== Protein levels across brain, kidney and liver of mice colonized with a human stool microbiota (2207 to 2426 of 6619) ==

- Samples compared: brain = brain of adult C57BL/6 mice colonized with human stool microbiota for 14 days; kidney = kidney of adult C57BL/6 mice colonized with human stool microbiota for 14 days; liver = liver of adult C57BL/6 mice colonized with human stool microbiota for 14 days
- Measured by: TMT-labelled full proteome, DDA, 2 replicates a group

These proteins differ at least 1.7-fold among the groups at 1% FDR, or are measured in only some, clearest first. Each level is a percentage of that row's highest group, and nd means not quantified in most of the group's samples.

Xk (Endoplasmic reticulum membrane adapter protein XK): brain = 100, kidney = 28, liver = 44; Akt3 (RAC-gamma serine/threonine-protein kinase): brain = 100, kidney = 28, liver = 30; Macroh2a2 (Core histone macro-H2A.2): brain = 100, kidney = 58, liver = 28; Rex1bd (Required for excision 1-B domain-containing protein): brain = 33, kidney = 28, liver = 100; Alkbh8 (tRNA (carboxymethyluridine(34)-5-O)-methyltransferase ALKBH8): brain = 25, kidney = 26, liver = 100; Tapbp (Tapasin): brain = 27, kidney = 48, liver = 100; Slc25a12 (Electrogenic aspartate/glutamate antiporter SLC25A12, mitochondrial): brain = 100, kidney = 46, liver = 27; Odc1 (Ornithine decarboxylase): brain = 28, kidney = 100, liver = 32; Ddx10 (Probable ATP-dependent RNA helicase DDX10): brain = 26, kidney = 100, liver = 76; Cep170 (Centrosomal protein of 170 kDa): brain = 100, kidney = 28, liver = 31; Tenm4 (Teneurin-4): brain = 100, kidney = 28, liver = 30; Larp6 (La-related protein 6): brain = 100, kidney = 28, liver = 26; Sarg (Specifically androgen-regulated gene protein): brain = 28, kidney = 100, liver = 38; Fgf12 (Fibroblast growth factor 12): brain = 100, kidney = 28, liver = 26; Adcy8 (Adenylate cyclase type 8): brain = 100, kidney = 28, liver = 35; Dock10 (Dedicator of cytokinesis protein 10): brain = 100, kidney = 28, liver = 32; Dgkh (Diacylglycerol kinase eta): brain = 100, kidney = 28, liver = 32; Micu3 (Calcium uptake protein 3, mitochondrial): brain = 100, kidney = 45, liver = 27; Phactr1 (Phosphatase and actin regulator 1): brain = 100, kidney = 26, liver = 32; Iqcb1 (IQ calmodulin-binding motif-containing protein 1): brain = 100, kidney = 28, liver = 46; Tceal1 (Transcription elongation factor A protein-like 1): brain = 100, kidney = 42, liver = 26; Tmem67 (Meckelin): brain = 100, kidney = 50, liver = 28; Sugp2 (SURP and G-patch domain-containing protein 2): brain = 100, kidney = 26, liver = 27; Map3k15 (Mitogen-activated protein kinase kinase kinase 15): brain = 28, kidney = 100, liver = 39; Sbk1 (Serine/threonine-protein kinase SBK1): brain = 100, kidney = 35, liver = 26; C1qa (Complement C1q subcomponent subunit A): brain = 100, kidney = 28, liver = 62; Sfxn5 (Sideroflexin-5): brain = 100, kidney = 28, liver = 28.
Ahcyl2 (Putative adenosylhomocysteinase 3): brain = 96, kidney = 100, liver = 28; Lrp10 (Low-density lipoprotein receptor-related protein 10): brain = 28, kidney = 100, liver = 54; Stk32c (Serine/threonine-protein kinase 32C): brain = 100, kidney = 24, liver = 30; Cdh19 (Cadherin 19, type 2): brain = 100, kidney = 30, liver = 26; Nmi (N-myc-interactor): brain = 27, kidney = 49, liver = 100; Numbl (Numb-like protein): brain = 100, kidney = 28, liver = 30; Ttc32 (Tetratricopeptide repeat protein 32): brain = 28, kidney = 54, liver = 100; Wdr72 (WD repeat-containing protein 72): brain = 28, kidney = 100, liver = 48; Diras1 (GTP-binding protein Di-Ras1): brain = 100, kidney = 28, liver = 30; Rhog (Rho-related GTP-binding protein RhoG): brain = 100, kidney = 30, liver = 28; Brinp2 (BMP/retinoic acid-inducible neural-specific protein 2): brain = 100, kidney = 28, liver = 32; Ube2o ((E3-independent) E2 ubiquitin-conjugating enzyme UBE2O): brain = 100, kidney = 27, liver = 29; Ppp2r5e (Serine/threonine-protein phosphatase 2A 56 kDa regulatory subunit epsilon isoform): brain = 100, kidney = 27, liver = 29; Slc19a1 (Reduced folate transporter): brain = 33, kidney = 100, liver = 28; Mccc1 (Methylcrotonoyl-CoA carboxylase subunit alpha, mitochondrial): brain = 28, kidney = 100, liver = 70; Tars1 (Threonine--tRNA ligase 1, cytoplasmic): brain = 32, kidney = 28, liver = 100; Hid1 (Protein HID1): brain = 100, kidney = 24, liver = 26; Dynll2 (Dynein light chain 2, cytoplasmic): brain = 100, kidney = 30, liver = 28; Cfhr1 (Complement factor H-related 1): brain = 28, kidney = 79, liver = 100; Abcb9 (ABC-type oligopeptide transporter ABCB9): brain = 100, kidney = 29, liver = 27; Rpl34 (Large ribosomal subunit protein eL34): brain = 28, kidney = 52, liver = 100; Lrrc7 (Leucine-rich repeat-containing protein 7): brain = 100, kidney = 28, liver = 33; Pcdhgc5 (Pcdhgc5 protein): brain = 100, kidney = 29, liver = 27; Ctsa (Lysosomal protective protein): brain = 28, kidney = 100, liver = 86; Itga3 (Integrin alpha-3): brain = 54, kidney = 100, liver = 28; Nudt17 (m7GpppN-mRNA hydrolase NUDT17): brain = 100, kidney = 36, liver = 21; Nptx2 (Neuronal pentraxin-2): brain = 100, kidney = 26, liver = 34.
Saysd1 (SAYSvFN domain-containing protein 1): brain = 28, kidney = 51, liver = 100; Far1 (Fatty acyl-CoA reductase 1): brain = 32, kidney = 100, liver = 28; Cnnm1 (Metal transporter CNNM1): brain = 100, kidney = 28, liver = 38; Galt (Galactose-1-phosphate uridylyltransferase): brain = 26, kidney = 52, liver = 100; Abhd14a (Protein ABHD14A): brain = 28, kidney = 100, liver = 42; Esrp2 (Epithelial splicing regulatory protein 2): brain = 28, kidney = 50, liver = 100; P01644 (Ig kappa chain V-V region HP R16.7): brain = 29, kidney = 100, liver = 99; Afm (Afamin): brain = 29, kidney = 100, liver = 85; Bckdha (2-oxoisovalerate dehydrogenase subunit alpha, mitochondrial): brain = 28, kidney = 67, liver = 100; Atp8a2 (Phospholipid-transporting ATPase IB): brain = 100, kidney = 27, liver = 29; Gsdme (Gasdermin-E): brain = 100, kidney = 53, liver = 28; Gng12 (Guanine nucleotide-binding protein G(I)/G(S)/G(O) subunit gamma-12): brain = 100, kidney = 98, liver = 29; Ano9 (Anoctamin-9): brain = 43, kidney = 100, liver = 23; Shisa7 (Protein shisa-7): brain = 100, kidney = 29, liver = 29; Atp6ap1 (V-type proton ATPase subunit S1): brain = 100, kidney = 42, liver = 27; Sfxn4 (Sideroflexin-4): brain = 100, kidney = 41, liver = 27; Katnb1 (Katanin p80 WD40 repeat-containing subunit B1): brain = 100, kidney = 29, liver = 29; S100a10 (Protein S100-A10): brain = 28, kidney = 100, liver = 44; Cdh8 (Cadherin-8): brain = 100, kidney = 27, liver = 27; Ryr2 (Ryanodine receptor 2): brain = 100, kidney = 29, liver = 28; Gpc5 (Glypican-5): brain = 100, kidney = 28, liver = 40; Slc16a4 (Monocarboxylate transporter 5): brain = 29, kidney = 100, liver = 33; Gsdmd (Gasdermin-D): brain = 30, kidney = 29, liver = 100; Ddo (D-aspartate oxidase): brain = 28, kidney = 100, liver = 60; Prom2 (Prominin-2): brain = 27, kidney = 100, liver = 34; Tcirg1 (V-type proton ATPase subunit a): brain = 28, kidney = 55, liver = 100; Derl2 (Derlin-2): brain = 27, kidney = 45, liver = 100.
Sphkap (A-kinase anchor protein SPHKAP): brain = 100, kidney = 29, liver = 30; Ak3 (GTP:AMP phosphotransferase AK3, mitochondrial): brain = 29, kidney = 78, liver = 100; Dip2b (Disco-interacting protein 2 homolog B): brain = 100, kidney = 29, liver = 30; Phgdh (D-3-phosphoglycerate dehydrogenase): brain = 100, kidney = 21, liver = 20; Sec61a1 (Protein transport protein Sec61 subunit alpha isoform 1): brain = 28, kidney = 41, liver = 100; Zbtb7b (Zinc finger and BTB domain-containing protein 7B): brain = 28, kidney = 69, liver = 100; Npl (N-acetylneuraminate lyase): brain = 29, kidney = 100, liver = 33; Trim45 (E3 ubiquitin-protein ligase TRIM45): brain = 100, kidney = 29, liver = 34; Rala (Ras-related protein Ral-A): brain = 100, kidney = 50, liver = 27; Q8K207 (Uncharacterized protein C1orf21 homolog): brain = 100, kidney = 30, liver = 29; Rhof (Rho-related GTP-binding protein RhoF): brain = 100, kidney = 45, liver = 27; Helz2 (3'-5' exoribonuclease HELZ2): brain = 29, kidney = 33, liver = 100; Gas7 (Growth arrest-specific protein 7): brain = 100, kidney = 27, liver = 33; Tcn2 (Transcobalamin-2): brain = 29, kidney = 100, liver = 55; Exosc4 (Exosome complex component RRP41): brain = 100, kidney = 28, liver = 33; Actn2 (Alpha-actinin-2): brain = 100, kidney = 26, liver = 26; Atp2b1 (Plasma membrane calcium-transporting ATPase 1): brain = 100, kidney = 23, liver = 22; Fyn (Tyrosine-protein kinase Fyn): brain = 100, kidney = 29, liver = 29; Ifitm3 (Interferon-induced transmembrane protein 3): brain = 29, kidney = 51, liver = 100; Capn10 (Calpain-10): brain = 100, kidney = 29, liver = 34; Arhgef2 (Rho guanine nucleotide exchange factor 2): brain = 100, kidney = 40, liver = 28; Rab11fip5 (Rab11 family-interacting protein 5): brain = 100, kidney = 80, liver = 29; Csmd3 (CUB and sushi domain-containing protein 3): brain = 100, kidney = 29, liver = 34; Mdh1b (Putative malate dehydrogenase 1B): brain = 80, kidney = 100, liver = 29; Hdlbp (Vigilin): brain = 29, kidney = 46, liver = 100; Lamp2 (Lysosome-associated membrane glycoprotein 2): brain = 29, kidney = 91, liver = 100; Mapk11 (Mitogen-activated protein kinase 11): brain = 100, kidney = 29, liver = 29.
Nat8l (N-acetylaspartate synthetase): brain = 100, kidney = 30, liver = 29; Kcnq5 (Potassium voltage-gated channel subfamily KQT member 5): brain = 100, kidney = 26, liver = 31; Fcgr2 (Low affinity immunoglobulin gamma Fc region receptor II): brain = 28, kidney = 57, liver = 100; Kcnc1 (Voltage-gated potassium channel KCNC1): brain = 100, kidney = 29, liver = 37; Kras (GTPase KRas): brain = 100, kidney = 51, liver = 28; Tmem139 (Transmembrane protein 139): brain = 25, kidney = 100, liver = 35; St3gal4 (CMP-N-acetylneuraminate-beta-galactosamide-alpha-2,3-sialyltransferase 4): brain = 46, kidney = 29, liver = 100; Enpp6 (Glycerophosphocholine cholinephosphodiesterase ENPP6): brain = 100, kidney = 32, liver = 29; Unc5c (Netrin receptor UNC5C): brain = 100, kidney = 34, liver = 29; Gmfg (Glia maturation factor gamma): brain = 29, kidney = 73, liver = 100; Stx12 (Syntaxin-12): brain = 100, kidney = 40, liver = 29; Cadm4 (Cell adhesion molecule 4): brain = 100, kidney = 40, liver = 29; Cavin1 (Caveolae-associated protein 1): brain = 40, kidney = 100, liver = 29; Hspg2 (Basement membrane-specific heparan sulfate proteoglycan core protein): brain = 29, kidney = 100, liver = 51; Kctd1 (BTB/POZ domain-containing protein KCTD1): brain = 100, kidney = 49, liver = 28; Klc1 (Kinesin light chain 1): brain = 100, kidney = 34, liver = 29; Epcam (Epithelial cell adhesion molecule): brain = 30, kidney = 100, liver = 29; Mavs (Mitochondrial antiviral-signaling protein): brain = 29, kidney = 75, liver = 100; Phlda2 (Pleckstrin homology-like domain family A member 2): brain = 26, kidney = 100, liver = 47; Icam1 (Intercellular adhesion molecule 1): brain = 29, kidney = 100, liver = 67; Ptprn (Receptor-type tyrosine-protein phosphatase-like N): brain = 100, kidney = 26, liver = 58; Gdap1l1 (Ganglioside-induced differentiation-associated protein 1-like 1): brain = 100, kidney = 29, liver = 30; Gm11639 (Predicted gene 11639): brain = 27, kidney = 85, liver = 100; Nipal3 (NIPA-like protein 3): brain = 100, kidney = 34, liver = 27; Cbr4 (3-oxoacyl-[acyl-carrier-protein] reductase): brain = 29, kidney = 89, liver = 100; Q8BGN9 (Required for drug-induced death protein 1): brain = 29, kidney = 100, liver = 69; Chrnb2 (Neuronal acetylcholine receptor subunit beta-2): brain = 100, kidney = 24, liver = 23.
Galnt1 (Polypeptide N-acetylgalactosaminyltransferase 1): brain = 29, kidney = 100, liver = 57; Tnfaip8l3 (Tumor necrosis factor alpha-induced protein 8-like protein 3): brain = 100, kidney = 29, liver = 38; Rdx (Radixin): brain = 29, kidney = 100, liver = 89; Taf7 (Transcription initiation factor TFIID subunit 7): brain = 28, kidney = 70, liver = 100; Nova2 (RNA-binding protein Nova-2): brain = 100, kidney = 29, liver = 29; Ppara (Peroxisome proliferator-activated receptor alpha): brain = 29, kidney = 45, liver = 100; Fabp5 (Fatty acid-binding protein 5): brain = 100, kidney = 28, liver = 61; Clybl (Citramalyl-CoA lyase, mitochondrial): brain = 29, kidney = 100, liver = 58; Nus1 (Dehydrodolichyl diphosphate synthase complex subunit Nus1): brain = 27, kidney = 100, liver = 31; Nipsnap3b (Protein NipSnap homolog 3B): brain = 27, kidney = 35, liver = 100; Mvp (Major vault protein): brain = 28, kidney = 52, liver = 100; Katnal1 (Katanin p60 ATPase-containing subunit A-like 1): brain = 100, kidney = 29, liver = 30; Wnk2 (Serine/threonine-protein kinase WNK2): brain = 100, kidney = 29, liver = 35; Adgrl4 (Adhesion G protein-coupled receptor L4): brain = 29, kidney = 100, liver = 65; Cpt1c (Palmitoyl thioesterase CPT1C): brain = 100, kidney = 28, liver = 37; Rps7 (Small ribosomal subunit protein eS7): brain = 29, kidney = 49, liver = 100; Slc16a7 (Monocarboxylate transporter 2): brain = 29, kidney = 100, liver = 36; Brsk2 (Serine/threonine-protein kinase BRSK2): brain = 100, kidney = 29, liver = 37; Ppp1r3e (Protein phosphatase 1 regulatory subunit 3E): brain = 100, kidney = 27, liver = 30; Kcna3 (Potassium voltage-gated channel subfamily A member 3): brain = 100, kidney = 23, liver = 35; Gja1 (Gap junction alpha-1 protein): brain = 100, kidney = 28, liver = 35; Mfge8 (Lactadherin): brain = 53, kidney = 100, liver = 29; Apof (Apolipoprotein F): brain = 28, kidney = 66, liver = 100; Wdr7 (WD repeat-containing protein 7): brain = 100, kidney = 37, liver = 29; Klb (Beta-klotho): brain = 27, kidney = 33, liver = 100; Prlr (Prolactin receptor): brain = 25, kidney = 38, liver = 100; Kcnk10 (Potassium channel subfamily K member 10): brain = 100, kidney = 29, liver = 45.
Jchain (Immunoglobulin J chain): brain = 29, kidney = 60, liver = 100; Txndc17 (Thioredoxin domain-containing protein 17): brain = 29, kidney = 100, liver = 43; Sfxn1 (Sideroflexin-1): brain = 29, kidney = 100, liver = 50; Stambpl1 (AMSH-like protease): brain = 100, kidney = 29, liver = 29; Impa2 (Inositol monophosphatase 2): brain = 36, kidney = 100, liver = 29; Dsg2 (Desmoglein-2): brain = 29, kidney = 30, liver = 100; Renbp (N-acylglucosamine 2-epimerase): brain = 29, kidney = 100, liver = 30; Bmerb1 (bMERB domain-containing protein 1): brain = 100, kidney = 26, liver = 28; Q8WUR0 (Protein C19orf12 homolog): brain = 28, kidney = 38, liver = 100; Plekha7 (Pleckstrin homology domain-containing family A member 7): brain = 29, kidney = 100, liver = 40; Yjefn3 (YjeF N-terminal domain-containing protein 3): brain = 100, kidney = 29, liver = 36; Mecom (Histone-lysine N-methyltransferase MECOM): brain = 46, kidney = 100, liver = 29; Wdr17 (WD repeat domain 17): brain = 100, kidney = 29, liver = 40; Kcnj3 (G protein-activated inward rectifier potassium channel 1): brain = 100, kidney = 29, liver = 36; Cyp2j6 (Cytochrome P450 2J6): brain = 29, kidney = 49, liver = 100; Csnk1g1 (Casein kinase I isoform gamma-1): brain = 100, kidney = 49, liver = 29; C1qtnf4 (Complement C1q tumor necrosis factor-related protein 4): brain = 100, kidney = 25, liver = 30; Mpv17 (Mitochondrial inner membrane protein Mpv17): brain = 29, kidney = 100, liver = 55; Tmem176b (Transmembrane protein 176B): brain = 29, kidney = 100, liver = 42; Igsf9b (Protein turtle homolog B): brain = 100, kidney = 29, liver = 38; Pex7 (Peroxisomal targeting signal 2 receptor): brain = 28, kidney = 75, liver = 100; Lum (Lumican): brain = 29, kidney = 100, liver = 77; Slc25a53 (Solute carrier family 25, member 53): brain = 100, kidney = 29, liver = 31; Ubiad1 (UbiA prenyltransferase domain-containing protein 1): brain = 29, kidney = 100, liver = 34; Kcnd2 (A-type voltage-gated potassium channel KCND2): brain = 100, kidney = 32, liver = 29; Cers6 (Ceramide synthase 6): brain = 34, kidney = 100, liver = 27; Stk32a (Serine/threonine-protein kinase 32A): brain = 100, kidney = 55, liver = 29.
Npepps (Puromycin-sensitive aminopeptidase): brain = 100, kidney = 41, liver = 29; Lancl3 (LanC-like protein 3): brain = 100, kidney = 34, liver = 27; Fut9 (4-galactosyl-N-acetylglucosaminide 3-alpha-L-fucosyltransferase 9): brain = 48, kidney = 100, liver = 29; Rab25 (Ras-related protein Rab-25): brain = 30, kidney = 100, liver = 30; Endog (Endonuclease G, mitochondrial): brain = 28, kidney = 55, liver = 100; Calb1 (Calbindin): brain = 73, kidney = 100, liver = 26; Rgs12 (Regulator of G-protein signaling 12): brain = 100, kidney = 29, liver = 30; Psd2 (PH and SEC7 domain-containing protein 2): brain = 100, kidney = 29, liver = 35; Igsf1 (Immunoglobulin superfamily member 1): brain = 100, kidney = 29, liver = 38; Apool (MICOS complex subunit Mic27): brain = 29, kidney = 100, liver = 68; Robo2 (Roundabout homolog 2): brain = 100, kidney = 33, liver = 29; Agbl4 (Cytosolic carboxypeptidase 6): brain = 40, kidney = 21, liver = 100; Iyd (Iodotyrosine deiodinase 1): brain = 29, kidney = 71, liver = 100; Pianp (PILR alpha-associated neural protein): brain = 100, kidney = 27, liver = 26; Rin1 (Ras and Rab interactor 1): brain = 100, kidney = 29, liver = 32; Rnase6 (Ribonuclease K6): brain = 30, kidney = 100, liver = 35; Mobp (Myelin-associated oligodendrocyte basic protein): brain = 100, kidney = 23, liver = 30; Mdk (Midkine): brain = 63, kidney = 28, liver = 100; Gstm4 (Glutathione S-transferase Mu 4): brain = 22, kidney = 25, liver = 100; Galnt14 (Polypeptide N-acetylgalactosaminyltransferase 14): brain = 29, kidney = 100, liver = 51; Ebf3 (Transcription factor COE3): brain = 59, kidney = 100, liver = 25; Rpl38 (Large ribosomal subunit protein eL38): brain = 29, kidney = 50, liver = 100; Shfl (Shiftless antiviral inhibitor of ribosomal frameshifting protein homolog): brain = 100, kidney = 30, liver = 70; Ube2e2 (Ubiquitin-conjugating enzyme E2 E2): brain = 100, kidney = 30, liver = 35; Tmem214 (Transmembrane protein 214): brain = 30, kidney = 58, liver = 100; Dad1 (Dolichyl-diphosphooligosaccharide--protein glycosyltransferase subunit DAD1): brain = 29, kidney = 60, liver = 100; Cdh15 (Cadherin-15): brain = 100, kidney = 30, liver = 34.
Scoc (Short coiled-coil protein): brain = 99, kidney = 100, liver = 29; Lingo1 (Leucine-rich repeat and immunoglobulin-like domain-containing nogo receptor-interacting protein 1): brain = 100, kidney = 27, liver = 30; Stard5 (StAR-related lipid transfer protein 5): brain = 24, kidney = 63, liver = 100; Nectin1 (Nectin-1): brain = 100, kidney = 29, liver = 33.